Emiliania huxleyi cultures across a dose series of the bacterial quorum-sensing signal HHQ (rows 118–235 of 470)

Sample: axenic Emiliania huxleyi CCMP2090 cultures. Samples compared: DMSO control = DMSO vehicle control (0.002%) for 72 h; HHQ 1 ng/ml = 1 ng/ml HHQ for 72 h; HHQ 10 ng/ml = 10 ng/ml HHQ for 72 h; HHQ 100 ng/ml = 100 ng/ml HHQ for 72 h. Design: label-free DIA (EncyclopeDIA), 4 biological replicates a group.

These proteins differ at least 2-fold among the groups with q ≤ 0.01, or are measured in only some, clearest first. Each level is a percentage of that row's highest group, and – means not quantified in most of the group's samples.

- EMIHUDRAFT_63987 – Glutathione reductase; DMSO control = 32, HHQ 1 ng/ml = 35, HHQ 10 ng/ml = 49, HHQ 100 ng/ml = 100
- EMIHUDRAFT_109287 – Sideroflexin; DMSO control = 16, HHQ 1 ng/ml = 18, HHQ 10 ng/ml = 22, HHQ 100 ng/ml = 100
- EMIHUDRAFT_106738 – ShKT domain-containing protein; DMSO control = 97, HHQ 1 ng/ml = 100, HHQ 10 ng/ml = 71, HHQ 100 ng/ml = 21
- EMIHUDRAFT_349815 – Aldehyde dehydrogenase; DMSO control = 21, HHQ 1 ng/ml = 19, HHQ 10 ng/ml = 29, HHQ 100 ng/ml = 100
- EMIHUDRAFT_240920 – Uncharacterized protein; DMSO control = 7, HHQ 1 ng/ml = 10, HHQ 10 ng/ml = 15, HHQ 100 ng/ml = 100
- EMIHUDRAFT_458954 – Uncharacterized protein; DMSO control = 14, HHQ 1 ng/ml = 7, HHQ 10 ng/ml = 21, HHQ 100 ng/ml = 100
- EMIHUDRAFT_433762 – Glutamate/phenylalanine/leucine/valine/L-tryptophan dehydrogenase C-terminal domain-containing protein; DMSO control = 20, HHQ 1 ng/ml = 13, HHQ 10 ng/ml = 21, HHQ 100 ng/ml = 100
- EMIHUDRAFT_439552 – 3-ketoacyl-CoA synthase; DMSO control = 24, HHQ 1 ng/ml = 29, HHQ 10 ng/ml = 43, HHQ 100 ng/ml = 100
- EMIHUDRAFT_220181 – Sulfotransferase domain-containing protein; DMSO control = 30, HHQ 1 ng/ml = 22, HHQ 10 ng/ml = 37, HHQ 100 ng/ml = 100
- EMIHUDRAFT_197644 – SAM-dependent MTase RsmB/NOP-type domain-containing protein; DMSO control = 88, HHQ 1 ng/ml = 100, HHQ 10 ng/ml = 90, HHQ 100 ng/ml = 11
- EMIHUDRAFT_418276 – ATP-dependent DNA helicase; DMSO control = 27, HHQ 1 ng/ml = 30, HHQ 10 ng/ml = 61, HHQ 100 ng/ml = 100
- EMIHUDRAFT_439701 – Uncharacterized protein; DMSO control = 92, HHQ 1 ng/ml = 100, HHQ 10 ng/ml = 82, HHQ 100 ng/ml = 39
- EMIHUDRAFT_233634 – DNA replication licensing factor MCM6; DMSO control = 12, HHQ 1 ng/ml = 7, HHQ 10 ng/ml = 8, HHQ 100 ng/ml = 100
- EMIHUDRAFT_461645 – Glycoside hydrolase family 2 catalytic domain-containing protein; DMSO control = 17, HHQ 1 ng/ml = 24, HHQ 10 ng/ml = 25, HHQ 100 ng/ml = 100
- EMIHUDRAFT_49436 – RRM domain-containing protein; DMSO control = 66, HHQ 1 ng/ml = 100, HHQ 10 ng/ml = 41, HHQ 100 ng/ml = 13
- EMIHUDRAFT_433309 – Proliferation-associated protein 2G4; DMSO control = 100, HHQ 1 ng/ml = 99, HHQ 10 ng/ml = 97, HHQ 100 ng/ml = 23
- SPK1 – Putative sphingosine kinase 1; DMSO control = 22, HHQ 1 ng/ml = 23, HHQ 10 ng/ml = 26, HHQ 100 ng/ml = 100
- EMIHUDRAFT_440481 – Acyl-coenzyme A oxidase; DMSO control = 25, HHQ 1 ng/ml = 29, HHQ 10 ng/ml = 21, HHQ 100 ng/ml = 100
- EMIHUDRAFT_109829 – AB hydrolase-1 domain-containing protein; DMSO control = 56, HHQ 1 ng/ml = 100, HHQ 10 ng/ml = 83, HHQ 100 ng/ml = 10
- EMIHUDRAFT_206896 – Uncharacterized protein; DMSO control = 21, HHQ 1 ng/ml = 21, HHQ 10 ng/ml = 55, HHQ 100 ng/ml = 100
- EMIHUDRAFT_419394 – RRM domain-containing protein; DMSO control = 100, HHQ 1 ng/ml = 98, HHQ 10 ng/ml = 98, HHQ 100 ng/ml = 26
- EMIHUDRAFT_438290 – Uncharacterized protein; DMSO control = 37, HHQ 1 ng/ml = 39, HHQ 10 ng/ml = 58, HHQ 100 ng/ml = 100
- EMIHUDRAFT_362356 – Uncharacterized protein; DMSO control = 19, HHQ 1 ng/ml = 13, HHQ 10 ng/ml = 30, HHQ 100 ng/ml = 100
- EMIHUDRAFT_469945 – VWFA domain-containing protein; DMSO control = 22, HHQ 1 ng/ml = 19, HHQ 10 ng/ml = 27, HHQ 100 ng/ml = 100
- EMIHUDRAFT_455974 – NADAR domain-containing protein; DMSO control = 16, HHQ 1 ng/ml = 14, HHQ 10 ng/ml = 27, HHQ 100 ng/ml = 100
- EMIHUDRAFT_422850 – RanBP2-type domain-containing protein; DMSO control = 49, HHQ 1 ng/ml = 100, HHQ 10 ng/ml = 21, HHQ 100 ng/ml = 6
- EMIHUDRAFT_311681 – Heat shock protein 70; DMSO control = 100, HHQ 1 ng/ml = 95, HHQ 10 ng/ml = 77, HHQ 100 ng/ml = 30
- EMIHUDRAFT_440893 – Uncharacterized protein; DMSO control = 38, HHQ 1 ng/ml = 39, HHQ 10 ng/ml = 72, HHQ 100 ng/ml = 100
- EMIHUDRAFT_120259 – Bicarbonate transporter-like transmembrane domain-containing protein; DMSO control = 100, HHQ 1 ng/ml = 89, HHQ 10 ng/ml = 76, HHQ 100 ng/ml = 30
- EMIHUDRAFT_465598 – Eukaryotic translation initiation factor 3 subunit C N-terminal domain-containing protein; DMSO control = 100, HHQ 1 ng/ml = 99, HHQ 10 ng/ml = 91, HHQ 100 ng/ml = 20
- EMIHUDRAFT_248144 – Tyrosine specific protein phosphatases domain-containing protein; DMSO control = 13, HHQ 1 ng/ml = 20, HHQ 10 ng/ml = 18, HHQ 100 ng/ml = 100
- EMIHUDRAFT_237390 – Zinc finger C2H2 LYAR-type domain-containing protein; DMSO control = 100, HHQ 1 ng/ml = 46, HHQ 10 ng/ml = 76, HHQ 100 ng/ml = 10
- EMIHUDRAFT_432263 – ABC1 atypical kinase-like domain-containing protein; DMSO control = 96, HHQ 1 ng/ml = 100, HHQ 10 ng/ml = 91, HHQ 100 ng/ml = 32
- EMIHUDRAFT_426418 – Palmitoyl-protein thioesterase 1; DMSO control = 35, HHQ 1 ng/ml = 35, HHQ 10 ng/ml = 43, HHQ 100 ng/ml = 100
- EMIHUDRAFT_462917 – Glutamyl-tRNA reductase; DMSO control = 100, HHQ 1 ng/ml = 99, HHQ 10 ng/ml = 89, HHQ 100 ng/ml = 34
- EMIHUDRAFT_108051 – K Homology domain-containing protein; DMSO control = 99, HHQ 1 ng/ml = 100, HHQ 10 ng/ml = 97, HHQ 100 ng/ml = 22
- EMIHUDRAFT_436821 – Uncharacterized protein; DMSO control = 26, HHQ 1 ng/ml = 26, HHQ 10 ng/ml = 34, HHQ 100 ng/ml = 100
- EMIHUDRAFT_437026 – Uncharacterized protein; DMSO control = 38, HHQ 1 ng/ml = 37, HHQ 10 ng/ml = 39, HHQ 100 ng/ml = 100
- EMIHUDRAFT_250725 – Uncharacterized protein; DMSO control = 92, HHQ 1 ng/ml = 100, HHQ 10 ng/ml = 68, HHQ 100 ng/ml = 26
- EMIHUDRAFT_416626 – Sugar phosphate transporter domain-containing protein; DMSO control = 100, HHQ 1 ng/ml = 97, HHQ 10 ng/ml = 89, HHQ 100 ng/ml = 40
- EMIHUDRAFT_246282 – Uncharacterized protein; DMSO control = 93, HHQ 1 ng/ml = 100, HHQ 10 ng/ml = 77, HHQ 100 ng/ml = 16
- EMIHUDRAFT_434306 – HMG box domain-containing protein; DMSO control = 91, HHQ 1 ng/ml = 100, HHQ 10 ng/ml = 74, HHQ 100 ng/ml = 29
- EMIHUDRAFT_355058 – Peptidase C1A papain C-terminal domain-containing protein; DMSO control = 27, HHQ 1 ng/ml = 30, HHQ 10 ng/ml = 39, HHQ 100 ng/ml = 100
- EMIHUDRAFT_436484 – Retinol dehydrogenase; DMSO control = 100, HHQ 1 ng/ml = 99, HHQ 10 ng/ml = 68, HHQ 100 ng/ml = 15
- EMIHUDRAFT_448681 – Protein kinase domain-containing protein; DMSO control = 17, HHQ 1 ng/ml = 10, HHQ 10 ng/ml = 21, HHQ 100 ng/ml = 100
- EMIHUDRAFT_450514 – succinate dehydrogenase; DMSO control = 41, HHQ 1 ng/ml = 41, HHQ 10 ng/ml = 48, HHQ 100 ng/ml = 100
- EMIHUDRAFT_463399 – FERM domain-containing protein; DMSO control = 88, HHQ 1 ng/ml = 100, HHQ 10 ng/ml = 77, HHQ 100 ng/ml = 27
- EMIHUDRAFT_100529 – Cation/H+ exchanger transmembrane domain-containing protein; DMSO control = 71, HHQ 1 ng/ml = 89, HHQ 10 ng/ml = 100, HHQ 100 ng/ml = 17
- EMIHUDRAFT_462187 – Myosin; DMSO control = 14, HHQ 1 ng/ml = 13, HHQ 10 ng/ml = 21, HHQ 100 ng/ml = 100
- EMIHUDRAFT_441029 – RRM domain-containing protein; DMSO control = 100, HHQ 1 ng/ml = 99, HHQ 10 ng/ml = 72, HHQ 100 ng/ml = 12
- EMIHUDRAFT_72760 – Sideroflexin; DMSO control = 100, HHQ 1 ng/ml = 98, HHQ 10 ng/ml = 73, HHQ 100 ng/ml = 39
- EMIHUDRAFT_463630 – Blue (type 1) copper domain-containing protein; DMSO control = 29, HHQ 1 ng/ml = 22, HHQ 10 ng/ml = 27, HHQ 100 ng/ml = 100
- EMIHUDRAFT_467430 – Uncharacterized protein; DMSO control = 100, HHQ 1 ng/ml = 100, HHQ 10 ng/ml = 93, HHQ 100 ng/ml = 37
- EMIHUDRAFT_434239 – VWFA domain-containing protein; DMSO control = 42, HHQ 1 ng/ml = 43, HHQ 10 ng/ml = 78, HHQ 100 ng/ml = 100
- Lhcf54 – Light harvesting protein; DMSO control = 92, HHQ 1 ng/ml = 100, HHQ 10 ng/ml = 89, HHQ 100 ng/ml = 29
- POLA2 – DNA polymerase alpha subunit B; DMSO control = 11, HHQ 1 ng/ml = 14, HHQ 10 ng/ml = 36, HHQ 100 ng/ml = 100
- EMIHUDRAFT_460946 – Amino acid transporter transmembrane domain-containing protein; DMSO control = 100, HHQ 1 ng/ml = 95, HHQ 10 ng/ml = 96, HHQ 100 ng/ml = 25
- EMIHUDRAFT_427424 – J domain-containing protein; DMSO control = 83, HHQ 1 ng/ml = 100, HHQ 10 ng/ml = 91, HHQ 100 ng/ml = 25
- EMIHUDRAFT_433938 – Uncharacterized protein; DMSO control = 100, HHQ 1 ng/ml = 98, HHQ 10 ng/ml = 76, HHQ 100 ng/ml = 31
- EMIHUDRAFT_118897 – Uncharacterized protein; DMSO control = 56, HHQ 1 ng/ml = 100, HHQ 10 ng/ml = 80, HHQ 100 ng/ml = 10
- EMIHUDRAFT_315105 – Uncharacterized protein; DMSO control = 91, HHQ 1 ng/ml = 100, HHQ 10 ng/ml = 78, HHQ 100 ng/ml = 21
- EMIHUDRAFT_439170 – Immune mapped protein 2 N-terminal domain-containing protein; DMSO control = 100, HHQ 1 ng/ml = 83, HHQ 10 ng/ml = 69, HHQ 100 ng/ml = 21
- EMIHUDRAFT_362583 – Histone H2B; DMSO control = 93, HHQ 1 ng/ml = 100, HHQ 10 ng/ml = 87, HHQ 100 ng/ml = 40
- EMIHUDRAFT_349830 – ABC1 atypical kinase-like domain-containing protein; DMSO control = 94, HHQ 1 ng/ml = 100, HHQ 10 ng/ml = 87, HHQ 100 ng/ml = 33
- EMIHUDRAFT_228381 – Uncharacterized protein; DMSO control = 16, HHQ 1 ng/ml = 14, HHQ 10 ng/ml = 12, HHQ 100 ng/ml = 100
- EMIHUDRAFT_449382 – Glutamate synthase; DMSO control = 37, HHQ 1 ng/ml = 34, HHQ 10 ng/ml = 58, HHQ 100 ng/ml = 100
- EMIHUDRAFT_434976 – Cytochrome P450; DMSO control = 18, HHQ 1 ng/ml = 21, HHQ 10 ng/ml = 25, HHQ 100 ng/ml = 100
- EMIHUDRAFT_466294 – dual-specificity kinase; DMSO control = 88, HHQ 1 ng/ml = 100, HHQ 10 ng/ml = 85, HHQ 100 ng/ml = 34
- EMIHUDRAFT_468548 – Uncharacterized protein; DMSO control = 81, HHQ 1 ng/ml = 100, HHQ 10 ng/ml = 61, HHQ 100 ng/ml = 21
- EMIHUDRAFT_443857 – Uncharacterized protein; DMSO control = 93, HHQ 1 ng/ml = 100, HHQ 10 ng/ml = 94, HHQ 100 ng/ml = 36
- EMIHUDRAFT_432610 – Uncharacterized protein; DMSO control = 44, HHQ 1 ng/ml = 44, HHQ 10 ng/ml = 51, HHQ 100 ng/ml = 100
- EMIHUDRAFT_423073 – methionine synthase; DMSO control = 100, HHQ 1 ng/ml = 98, HHQ 10 ng/ml = 83, HHQ 100 ng/ml = 41
- EMIHUDRAFT_415062 – Succinate dehydrogenase [ubiquinone] iron-sulfur subunit, mitochondrial; DMSO control = 38, HHQ 1 ng/ml = 39, HHQ 10 ng/ml = 50, HHQ 100 ng/ml = 100
- EMIHUDRAFT_215904 – PDZ domain-containing protein; DMSO control = 100, HHQ 1 ng/ml = 99, HHQ 10 ng/ml = 96, HHQ 100 ng/ml = 18
- EMIHUDRAFT_214001 – Uncharacterized protein; DMSO control = 94, HHQ 1 ng/ml = 100, HHQ 10 ng/ml = 43, HHQ 100 ng/ml = 13
- EMIHUDRAFT_436971 – Uncharacterized protein; DMSO control = 23, HHQ 1 ng/ml = 20, HHQ 10 ng/ml = 33, HHQ 100 ng/ml = 100
- EMIHUDRAFT_435247 – Uncharacterized protein; DMSO control = 27, HHQ 1 ng/ml = 21, HHQ 10 ng/ml = 29, HHQ 100 ng/ml = 100
- EMIHUDRAFT_444711 – Uncharacterized protein; DMSO control = 47, HHQ 1 ng/ml = 46, HHQ 10 ng/ml = 56, HHQ 100 ng/ml = 100
- EMIHUDRAFT_430601 – ABC transporter; DMSO control = 27, HHQ 1 ng/ml = 25, HHQ 10 ng/ml = 20, HHQ 100 ng/ml = 100
- EMIHUDRAFT_443353 – Uncharacterized protein; DMSO control = 20, HHQ 1 ng/ml = 22, HHQ 10 ng/ml = 27, HHQ 100 ng/ml = 100
- MAPK6 – Mitogen-activated protein kinase; DMSO control = 77, HHQ 1 ng/ml = 100, HHQ 10 ng/ml = 73, HHQ 100 ng/ml = 28
- CPS1 – Carbamoyl phosphate synthetase; DMSO control = 44, HHQ 1 ng/ml = 45, HHQ 10 ng/ml = 76, HHQ 100 ng/ml = 100
- EMIHUDRAFT_467437 – glutamate synthase (ferredoxin); DMSO control = 36, HHQ 1 ng/ml = 38, HHQ 10 ng/ml = 68, HHQ 100 ng/ml = 100
- EMIHUDRAFT_421474 – Uncharacterized protein; DMSO control = 100, HHQ 1 ng/ml = 97, HHQ 10 ng/ml = 93, HHQ 100 ng/ml = 26
- EMIHUDRAFT_468503 – Fe2OG dioxygenase domain-containing protein; DMSO control = 100, HHQ 1 ng/ml = 99, HHQ 10 ng/ml = 69, HHQ 100 ng/ml = 34
- EMIHUDRAFT_457592 – homogentisate 1,2-dioxygenase; DMSO control = 36, HHQ 1 ng/ml = 42, HHQ 10 ng/ml = 34, HHQ 100 ng/ml = 100
- EMIHUDRAFT_205459 – Peptidyl-prolyl cis-trans isomerase; DMSO control = 99, HHQ 1 ng/ml = 100, HHQ 10 ng/ml = 83, HHQ 100 ng/ml = 39
- EMIHUDRAFT_463550 – Major facilitator superfamily (MFS) profile domain-containing protein; DMSO control = 100, HHQ 1 ng/ml = 98, HHQ 10 ng/ml = 78, HHQ 100 ng/ml = 33
- EMIHUDRAFT_416107 – hydroxymethylglutaryl-CoA lyase; DMSO control = 40, HHQ 1 ng/ml = 40, HHQ 10 ng/ml = 41, HHQ 100 ng/ml = 100
- EMIHUDRAFT_373640 – Headcase N-terminal domain-containing protein; DMSO control = 100, HHQ 1 ng/ml = 87, HHQ 10 ng/ml = 41, HHQ 100 ng/ml = 12
- EMIHUDRAFT_437926 – Isobutyryl-CoA dehydrogenase, mitochondrial; DMSO control = 45, HHQ 1 ng/ml = 45, HHQ 10 ng/ml = 50, HHQ 100 ng/ml = 100
- EMIHUDRAFT_428286 – Glutathione peroxidase; DMSO control = 42, HHQ 1 ng/ml = 45, HHQ 10 ng/ml = 39, HHQ 100 ng/ml = 100
- EMIHUDRAFT_448597 – Malate dehydrogenase; DMSO control = 32, HHQ 1 ng/ml = 34, HHQ 10 ng/ml = 43, HHQ 100 ng/ml = 100
- EMIHUDRAFT_443039 – PA domain-containing protein; DMSO control = 24, HHQ 1 ng/ml = 26, HHQ 10 ng/ml = 38, HHQ 100 ng/ml = 100
- EMIHUDRAFT_356164 – non-specific serine/threonine protein kinase; DMSO control = 100, HHQ 1 ng/ml = 100, HHQ 10 ng/ml = 84, HHQ 100 ng/ml = 44
- EMIHUDRAFT_434899 – Uncharacterized protein; DMSO control = 45, HHQ 1 ng/ml = 39, HHQ 10 ng/ml = 53, HHQ 100 ng/ml = 100
- EMIHUDRAFT_463715 – Uncharacterized protein; DMSO control = 98, HHQ 1 ng/ml = 100, HHQ 10 ng/ml = 84, HHQ 100 ng/ml = 30
- EMIHUDRAFT_452324 – Uncharacterized protein; DMSO control = 39, HHQ 1 ng/ml = 39, HHQ 10 ng/ml = 49, HHQ 100 ng/ml = 100
- EMIHUDRAFT_216044 – Uncharacterized protein; DMSO control = 29, HHQ 1 ng/ml = 30, HHQ 10 ng/ml = 31, HHQ 100 ng/ml = 100
- EMIHUDRAFT_460773 – Uncharacterized protein; DMSO control = 45, HHQ 1 ng/ml = 43, HHQ 10 ng/ml = 61, HHQ 100 ng/ml = 100
- EMIHUDRAFT_354643 – Inosine/uridine-preferring nucleoside hydrolase domain-containing protein; DMSO control = 34, HHQ 1 ng/ml = 26, HHQ 10 ng/ml = 47, HHQ 100 ng/ml = 100
- EMIHUDRAFT_470197 – Uncharacterized protein; DMSO control = 25, HHQ 1 ng/ml = 25, HHQ 10 ng/ml = 54, HHQ 100 ng/ml = 100
- EMIHUDRAFT_359202 – Uncharacterized protein; DMSO control = 16, HHQ 1 ng/ml = 18, HHQ 10 ng/ml = 47, HHQ 100 ng/ml = 100
- EMIHUDRAFT_220180 – Sulfotransferase domain-containing protein; DMSO control = 34, HHQ 1 ng/ml = 34, HHQ 10 ng/ml = 53, HHQ 100 ng/ml = 100
- EMIHUDRAFT_77213 – Ribosomal protein L19; DMSO control = 95, HHQ 1 ng/ml = 100, HHQ 10 ng/ml = 89, HHQ 100 ng/ml = 35
- EMIHUDRAFT_362303 – Peptidase A1 domain-containing protein; DMSO control = 44, HHQ 1 ng/ml = 47, HHQ 10 ng/ml = 56, HHQ 100 ng/ml = 100
- EMIHUDRAFT_469213 – Choice-of-anchor I domain-containing protein; DMSO control = 100, HHQ 1 ng/ml = 95, HHQ 10 ng/ml = 70, HHQ 100 ng/ml = 36
- EMIHUDRAFT_461839 – Alcohol dehydrogenase-like N-terminal domain-containing protein; DMSO control = 100, HHQ 1 ng/ml = 99, HHQ 10 ng/ml = 92, HHQ 100 ng/ml = 22
- EHUX00137_LOCUS18511 – Uncharacterized protein; DMSO control = 40, HHQ 1 ng/ml = 42, HHQ 10 ng/ml = 56, HHQ 100 ng/ml = 100
- EMIHUDRAFT_201560 – Uncharacterized protein; DMSO control = 22, HHQ 1 ng/ml = 29, HHQ 10 ng/ml = 83, HHQ 100 ng/ml = 100
- EMIHUDRAFT_435400 – acetyl-CoA C-acyltransferase; DMSO control = 47, HHQ 1 ng/ml = 47, HHQ 10 ng/ml = 52, HHQ 100 ng/ml = 100
- EMIHUDRAFT_233138 – Uncharacterized protein; DMSO control = 100, HHQ 1 ng/ml = 80, HHQ 10 ng/ml = 65, HHQ 100 ng/ml = 20
- EMIHUDRAFT_365923 – phosphoserine phosphatase; DMSO control = 100, HHQ 1 ng/ml = 94, HHQ 10 ng/ml = 90, HHQ 100 ng/ml = 30
- EMIHUDRAFT_453644 – Uncharacterized protein; DMSO control = 95, HHQ 1 ng/ml = 100, HHQ 10 ng/ml = 81, HHQ 100 ng/ml = 33
- EMIHUDRAFT_440664 – Dihydrolipoamide acetyltransferase; DMSO control = 43, HHQ 1 ng/ml = 38, HHQ 10 ng/ml = 56, HHQ 100 ng/ml = 100
- EMIHUDRAFT_455093 – H/ACA ribonucleoprotein complex subunit 2; DMSO control = 93, HHQ 1 ng/ml = 100, HHQ 10 ng/ml = 57, HHQ 100 ng/ml = 12
- EMIHUDRAFT_106820 – Alpha-tubulin; DMSO control = 50, HHQ 1 ng/ml = 59, HHQ 10 ng/ml = 100, HHQ 100 ng/ml = 26
- EMIHUDRAFT_229044 – Uncharacterized protein; DMSO control = 100, HHQ 1 ng/ml = 90, HHQ 10 ng/ml = 81, HHQ 100 ng/ml = 38